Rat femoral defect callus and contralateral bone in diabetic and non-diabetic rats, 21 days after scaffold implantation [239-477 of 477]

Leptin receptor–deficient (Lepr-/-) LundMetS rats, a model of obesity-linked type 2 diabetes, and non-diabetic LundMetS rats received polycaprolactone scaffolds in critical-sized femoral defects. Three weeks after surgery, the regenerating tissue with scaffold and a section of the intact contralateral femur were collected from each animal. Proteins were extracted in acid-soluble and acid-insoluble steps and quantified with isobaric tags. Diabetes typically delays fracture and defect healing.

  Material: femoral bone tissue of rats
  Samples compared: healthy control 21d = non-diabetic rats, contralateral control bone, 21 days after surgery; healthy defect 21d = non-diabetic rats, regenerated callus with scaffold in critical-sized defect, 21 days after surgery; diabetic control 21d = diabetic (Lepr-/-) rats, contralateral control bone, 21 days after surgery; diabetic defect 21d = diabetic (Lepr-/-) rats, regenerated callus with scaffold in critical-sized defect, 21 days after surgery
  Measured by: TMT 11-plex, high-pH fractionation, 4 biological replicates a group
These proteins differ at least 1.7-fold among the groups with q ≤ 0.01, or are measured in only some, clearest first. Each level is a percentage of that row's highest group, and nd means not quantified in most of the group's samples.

symbol	name	healthy control 21d	healthy defect 21d	diabetic control 21d	diabetic defect 21d
Ca2	Carbonic anhydrase 2	89	49	100	53
Ikzf1	IKAROS family zinc finger 1	100	61	95	46
Dag1	Dystroglycan 1	49	62	41	100
Slit3	Slit homolog 3 protein	100	45	80	51
Rrbp1	Ribosome-binding protein 1	60	100	52	99
Rnaset2	Ribonuclease T2	100	61	89	49
Sparc	SPARC	100	48	79	49
Dhfr	Dihydrofolate reductase	89	53	100	52
Cavin3	Caveolae-associated protein 3	58	89	50	100
Rpl23a	Large ribosomal subunit protein uL23	52	52	35	100
S100a6	Protein S100-A6	57	100	39	85
Spta1	Spectrin alpha chain, erythrocytic 1	94	57	100	50
Gsta4	Glutathione S-transferase alpha-4	88	63	100	49
Adamtsl4	ADAMTS-like protein 4	56	100	41	97
Cltb	Clathrin light chain B	53	83	47	100
Olfm4	Olfactomedin 4	78	49	100	48
Fermt3	FERM domain containing kindlin 3	90	59	100	48
Apcs	Serum amyloid P-component	100	42	93	53
A0A8I6AA60		45	100	53	96
Rpia	Ribose-5-phosphate isomerase	95	58	100	57
Tceal5	Transcription elongation factor A like 5	41	54	38	100
Itih3	Inter-alpha-trypsin inhibitor heavy chain H3	56	78	54	100
Pdgfd	Platelet-derived growth factor D	100	53	99	54
Ca1	Carbonic anhydrase 1	100	47	96	50
H2ac25	Histone H2A type 1-F	100	44	61	50
Sost	Sclerostin	93	34	100	62
Ncapd2	Condensin complex subunit 1	82	51	100	50
Mmp2	72 kDa type IV collagenase	100	56	87	57
Alas2	5-aminolevulinate synthase, erythroid-specific, mitochondrial	73	49	100	47
Ecm1	Extracellular matrix protein 1	67	100	51	96
Hist3h2bb	Histone H2B	90	36	100	53
F10	Coagulation factor X	100	38	82	49
Wbp2	WW domain-binding protein 2	92	62	100	57
Cdh13	Cadherin-13	60	81	47	100
Serpinb8	Serpin B12	52	91	52	100
Ank1	Ankyrin-1	92	59	100	55
Skap2	Src kinase-associated phosphoprotein 2	91	52	100	56
Sulf2	Extracellular sulfatase	100	38	79	51
Ybx1	Y-box-binding protein 1	38	54	35	100
Col11a1	Collagen alpha-1(XI) chain	100	48	82	52
Ccdc124	Coiled-coil domain containing 124	47	51	36	100
Mmp8	Neutrophil collagenase	100	54	94	53
Sulf1	Extracellular sulfatase Sulf-1	100	38	79	55
Csrp3	Cysteine and glycine-rich protein 3	41	80	44	100
Unc13d	Protein unc-13 homolog D	78	47	100	44
Ikbip	Inhibitor of nuclear factor kappa-B kinase-interacting protein	52	100	52	83
Rpl3l	60S ribosomal protein L3-like	42	66	41	100
Proc	Vitamin K-dependent protein C	100	38	73	48
Myoc	Myocilin	100	51	71	51
A0A8J8XL70		100	50	86	53
Mcm2	DNA helicase	91	59	100	55
Sod2	Superoxide dismutase [Mn], mitochondrial	45	75	51	100
Ldlrap1	Low density lipoprotein receptor adapter protein 1	91	42	100	44
Pnkp	Polynucleotide kinase 3'-phosphatase	95	65	100	57
Stag2	Cohesin subunit SA	93	64	100	50
Rcsd1	RCSD domain containing 1	47	61	37	100
Ncam1	Neural cell adhesion molecule 1	62	100	55	87
Plcg2	1-phosphatidylinositol 4,5-bisphosphate phosphodiesterase gamma-2	93	58	100	53
Supt16h	FACT complex subunit	91	54	100	48
Ecm2	Extracellular matrix protein 2	100	54	85	58
Tubb2a	Tubulin beta-2A chain	53	100	57	83
Nfib	Nuclear factor 1	44	79	47	100
Abi3bp	ABI family member 3 binding protein	66	100	53	90
Igsf10	Immunoglobulin superfamily member 10	52	79	41	100
Nfix	Nuclear factor 1	48	100	51	77
H2ac18	Histone H2A type 2-A	100	41	61	52
Bin2	Bridging integrator 2	93	52	100	52
Tmem263	Transmembrane protein 263	52	67	40	100
Apoc1	Apolipoprotein C-I	66	44	64	100
Proz	Vitamin K-dependent protein Z	100	40	80	52
Tpsab1	Tryptase	100	48	43	53
Itih4	Inter-alpha-trypsin inhibitor heavy chain 4	56	75	60	100
Fen1	Flap endonuclease 1	74	55	100	51
Gclc	Glutamate--cysteine ligase catalytic subunit	95	63	100	54
Hsp90aa1	Heat shock protein HSP 90-alpha	89	60	100	54
Vac14	Protein VAC14 homolog	44	78	40	100
Fkbp9	Peptidyl-prolyl cis-trans isomerase FKBP9	52	100	56	68
ENSRNOG00000070810	Ig-like domain-containing protein	52	96	51	100
Capg	Macrophage-capping protein	61	100	57	89
Serpina6	Corticosteroid-binding globulin	53	100	58	94
Greb1l	GREB1 like retinoic acid receptor coactivator	73	100	49	48
Smokwl3	non-specific serine/threonine protein kinase	44	67	40	100
Fkbp10	peptidylprolyl isomerase	50	100	57	71
Anxa4	Annexin A4	58	100	57	100
Pygl	Glycogen phosphorylase, liver form	98	58	100	58
A0A8I5ZZ90		52	78	51	100
Ckap4	Cytoskeleton-associated protein 4	51	100	52	79
Dnajc9	DnaJ heat shock protein family (Hsp40) member C9	100	48	100	49
Cttn	Src substrate cortactin	61	97	56	100
Hrg	Histidine-rich glycoprotein	65	98	58	100
Slc38a10	Solute carrier family 38 member 10	63	72	44	100
Obp3	Alpha-2u globulin PGCL4	100	73	56	46
Lrg1	Leucine-rich alpha-2-glycoprotein 1	99	54	100	60
Lima1	LIM domain and actin-binding protein 1	55	100	50	77
Sri	Sorcin	98	63	100	52
Trip13	Pachytene checkpoint protein 2 homolog	100	57	100	47
Map4k4	non-specific serine/threonine protein kinase	47	65	39	100
Cc2d1a	Coiled-coil and C2 domain-containing protein 1A	89	55	100	42
Dpysl3	Dihydropyrimidinase-related protein 3	51	100	55	76
Pdlim4	PDZ and LIM domain protein 4	65	100	56	91
Map1	T-kininogen 1	53	96	54	100
Parvb	Parvin, beta	79	59	100	52
Prrx1	Paired mesoderm homeobox protein 1	69	65	43	100
Mthfd1l	Monofunctional C1-tetrahydrofolate synthase, mitochondrial	75	53	100	53
Mrpl14	Large ribosomal subunit protein uL14m	59	80	43	100
A0A8I6AI13		100	50	75	51
Prpf40b	Pre-mRNA-processing factor 40 homolog B	100	41	64	45
Ufm1	Ubiquitin-fold modifier 1	61	83	53	100
Rbms1	RNA-binding motif, single-stranded-interacting protein 1	65	99	56	100
Apon		100	43	64	49
Fau	Small ribosomal subunit protein eS30	53	66	42	100
Itih1	Inter-alpha-trypsin inhibitor heavy chain H1	54	72	51	100
Tfam	Transcription factor A, mitochondrial	51	66	43	100
Col2a1	Collagen alpha-1(II) chain	89	43	100	56
Nucb1	Nucleobindin-1	100	58	79	56
Cpz	Carboxypeptidase Z	100	57	96	61
Arl6ip4	ADP-ribosylation factor-like protein 6-interacting protein 4	51	69	44	100
Cd47	Leukocyte surface antigen CD47	89	54	100	51
Bin1	Myc box-dependent-interacting protein 1	48	72	46	100
Borcs5	BLOC-1-related complex subunit 5	47	64	58	100
Olfml3	Olfactomedin-like protein 3	100	54	88	56
Col5a2	Collagen type V alpha 2 chain	100	53	90	56
Mki67	Marker of proliferation Ki-67	89	41	100	54
RGD1560186		93	76	41	100
Xpo7	Exportin 7	89	65	100	52
Dok3	Docking protein 3	100	53	72	44
Col4a3	Collagen type IV alpha 3 chain	100	46	84	53
Pde5a	cGMP-specific 3',5'-cyclic phosphodiesterase	100	62	97	49
Chmp5	Charged multivesicular body protein 5	58	100	56	95
Tgfb2	Transforming growth factor beta-2 proprotein	100	49	81	57
Ptprz1	Receptor-type tyrosine-protein phosphatase zeta	69	44	100	51
Elane	Elastase, neutrophil expressed	100	49	86	59
Itm2b	Integral membrane protein 2B	100	54	90	57
Tcn2	Transcobalamin-2	91	60	100	54
Manf	Mesencephalic astrocyte-derived neurotrophic factor	57	87	50	100
Vrk1	non-specific serine/threonine protein kinase	86	56	100	57
Mmp9	Matrix metalloproteinase-9	100	47	87	55
Fam114a1	Family with sequence similarity 114, member A1	52	100	52	70
Chgb	Secretogranin-1	100	44	81	53
Cd163	Scavenger receptor cysteine-rich type 1 protein M130	93	56	100	54
Pcsk6	Proprotein convertase subtilisin/kexin type 6	100	50	80	59
Spef2	Sperm flagellar 2	100	54	78	44
Serping1	Plasma protease C1 inhibitor	56	92	65	100
Rpl26	Large ribosomal subunit protein uL24	63	65	45	100
Basp1	Brain acid soluble protein 1	59	100	44	81
Abcb10	ATP-binding cassette sub-family B member 10, mitochondrial	79	60	100	51
Wdr37	WD repeat-containing protein 37	100	46	78	56
Ltbp4	Latent-transforming growth factor beta-binding protein 4	64	100	49	96
Ppp4r3a	SMEK homolog 1	100	69	100	46
Usp15	Ubiquitin carboxyl-terminal hydrolase 15	94	64	100	57
Cpa3	Mast cell carboxypeptidase A	100	55	51	62
Apoc2	Apolipoprotein C-II	90	44	81	100
Rpl35	Large ribosomal subunit protein uL29	73	64	45	100
Ahcy	Adenosylhomocysteinase	84	74	100	53
Fbn1	Fibrillin-1	60	100	49	78
Hbb	Hemoglobin subunit beta-1	100	49	73	55
Eml2	Echinoderm microtubule-associated protein-like 2	100	64	100	57
Ccdc150	Coiled-coil domain containing 150	45	95	55	100
Iars1	Isoleucine--tRNA ligase, cytoplasmic	73	61	100	47
Prps1l3	Ribose-phosphate pyrophosphokinase 1	94	67	100	58
Naca	Nascent polypeptide associated complex subunit alpha	51	65	47	100
Rab27b	Ras-related protein Rab-27B	83	50	100	51
Chchd2		56	70	45	100
Ggh	Gamma-glutamyl hydrolase	79	51	100	59
Gpr162	G protein-coupled receptor 162	53	100	58	78
Arg1	Arginase-1	51	100	59	90
Clasp1	Cytoplasmic linker associated protein 1	100	55	84	51
Crocc	Ciliary rootlet coiled-coil, rootletin	100	52	89	56
Dbn1	Drebrin	54	100	55	94
Rbfox1	RNA binding protein fox-1 homolog	52	76	53	100
Sema3d	Semaphorin 3D	100	51	71	54
Matn3	Matrilin 3	85	54	100	66
Ech1	Delta(3,5)-Delta(2,4)-dienoyl-CoA isomerase, mitochondrial	57	63	66	100
Cd5l		60	77	48	100
Umps	Uridine 5'-monophosphate synthase	98	71	100	58
Apoh	Beta-2-glycoprotein 1	65	100	52	80
Lxn	Latexin	59	100	52	66
Lemd3	Inner nuclear membrane protein Man1	100	49	84	49
Arhgap45	Rho GTPase activating protein 45	92	63	100	52
Aqp1	Aquaporin-1	91	57	100	52
Piezo2	Piezo-type mechanosensitive ion channel component	100	65	94	53
Paics	Bifunctional phosphoribosylaminoimidazole carboxylase/phosphoribosylaminoimidazole succinocarboxamide synthetase	90	65	100	57
Ssrp1	FACT complex subunit SSRP1	98	56	100	53
Podxl	Podocalyxin	50	100	56	71
Erbin	Erbb2 interacting protein	91	60	100	53
Eci2	Enoyl-CoA delta isomerase 2	50	61	63	100
Vwf	von Willebrand factor	77	65	100	54
Dnph1	5-hydroxymethyl-dUMP N-hydrolase	90	64	100	53
Pla2g5	Phospholipase A2 group V	100	53	85	50
Ncbp1	Nuclear cap-binding protein subunit 1	93	66	100	53
Ppm1g	Protein phosphatase 1G	86	63	100	55
Lyn	Tyrosine-protein kinase Lyn	89	62	100	53
Atox1	Copper transport protein ATOX1	61	100	57	86
Birc6	Baculoviral IAP repeat-containing 6	79	56	100	49
Ifit1	Interferon-induced protein with tetratricopeptide repeats 1	93	62	100	56
C9	Complement component C9	100	53	90	61
Pklr	Pyruvate kinase PKLR	89	60	100	57
Dhrs11	Dehydrogenase/reductase SDR family member 11	94	71	100	53
Des	Desmin	49	72	53	100
Sf3b1	Splicing factor 3B subunit 1	95	66	100	58
Rtn4	Reticulon-4	63	78	52	100
Gid8		83	58	100	56
Col7a1	Collagen alpha-1(VII) chain	100	52	77	61
Cisd1	CDGSH iron-sulfur domain-containing protein 1	54	68	52	100
Cgref1	Cell growth regulator with EF hand domain protein 1	69	91	54	100
Plod1	Procollagen-lysine,2-oxoglutarate 5-dioxygenase 1	50	100	52	76
Rarres2	Retinoic acid receptor responder protein 2	100	57	95	58
Msh6	DNA mismatch repair protein	79	54	100	53
Vav1	Proto-oncogene vav	100	68	96	50
Col9a1	Collagen alpha-1(IX) chain	81	50	100	62
Prg4	Proteoglycan 4	63	86	51	100
S100a4	Protein S100-A4	65	100	55	94
Mcam	Cell surface glycoprotein MUC18	60	86	51	100
Blvra	Biliverdin reductase A	100	82	99	58
Casp1	Caspase-1	93	69	100	55
Xpo1	Exportin-1	93	70	100	53
Aplp2	Amyloid beta precursor like protein 2	99	57	100	64
Os9	Protein OS-9	100	63	83	56
Timp2	Metalloproteinase inhibitor 2	100	55	79	58
Pml	PML nuclear body scaffold	88	69	100	54
Cybb	NADPH oxidase 2	86	63	100	55
Synpo2l	Synaptopodin 2-like	54	78	53	100
Nars1	Asparagine--tRNA ligase, cytoplasmic	92	70	100	55
Eif3e	Eukaryotic translation initiation factor 3 subunit E	91	69	100	57
Rps25	Small ribosomal subunit protein eS25	73	75	53	100
Pgd	6-phosphogluconate dehydrogenase, decarboxylating	95	69	100	57
Ctsk	Cathepsin K	60	77	57	100
Cd74	H-2 class II histocompatibility antigen gamma chain	91	96	56	100
C1qtnf5	Complement C1q tumor necrosis factor-related protein 5	100	68	87	55
Gabarapl2	Gamma-aminobutyric acid receptor-associated protein-like 2	100	56	83	59
Crym	Ketimine reductase mu-crystallin	83	68	100	55
Hck	Tyrosine-protein kinase HCK	96	69	100	56
Grn	Granulin precursor	71	93	56	100
Ppp2r1b	Serine/threonine-protein phosphatase 2A 65 kDa regulatory subunit A beta isoform	100	68	99	55
Usp7	Ubiquitin carboxyl-terminal hydrolase 7	84	69	100	56
Fyb1	FYN-binding protein 1	87	67	100	58
Chmp2b	Charged multivesicular body protein 2B	57	74	63	100
Rab3d	GTP-binding protein Rab-3D	100	60	97	57
Sec11a	Signal peptidase complex catalytic subunit SEC11A	100	70	83	58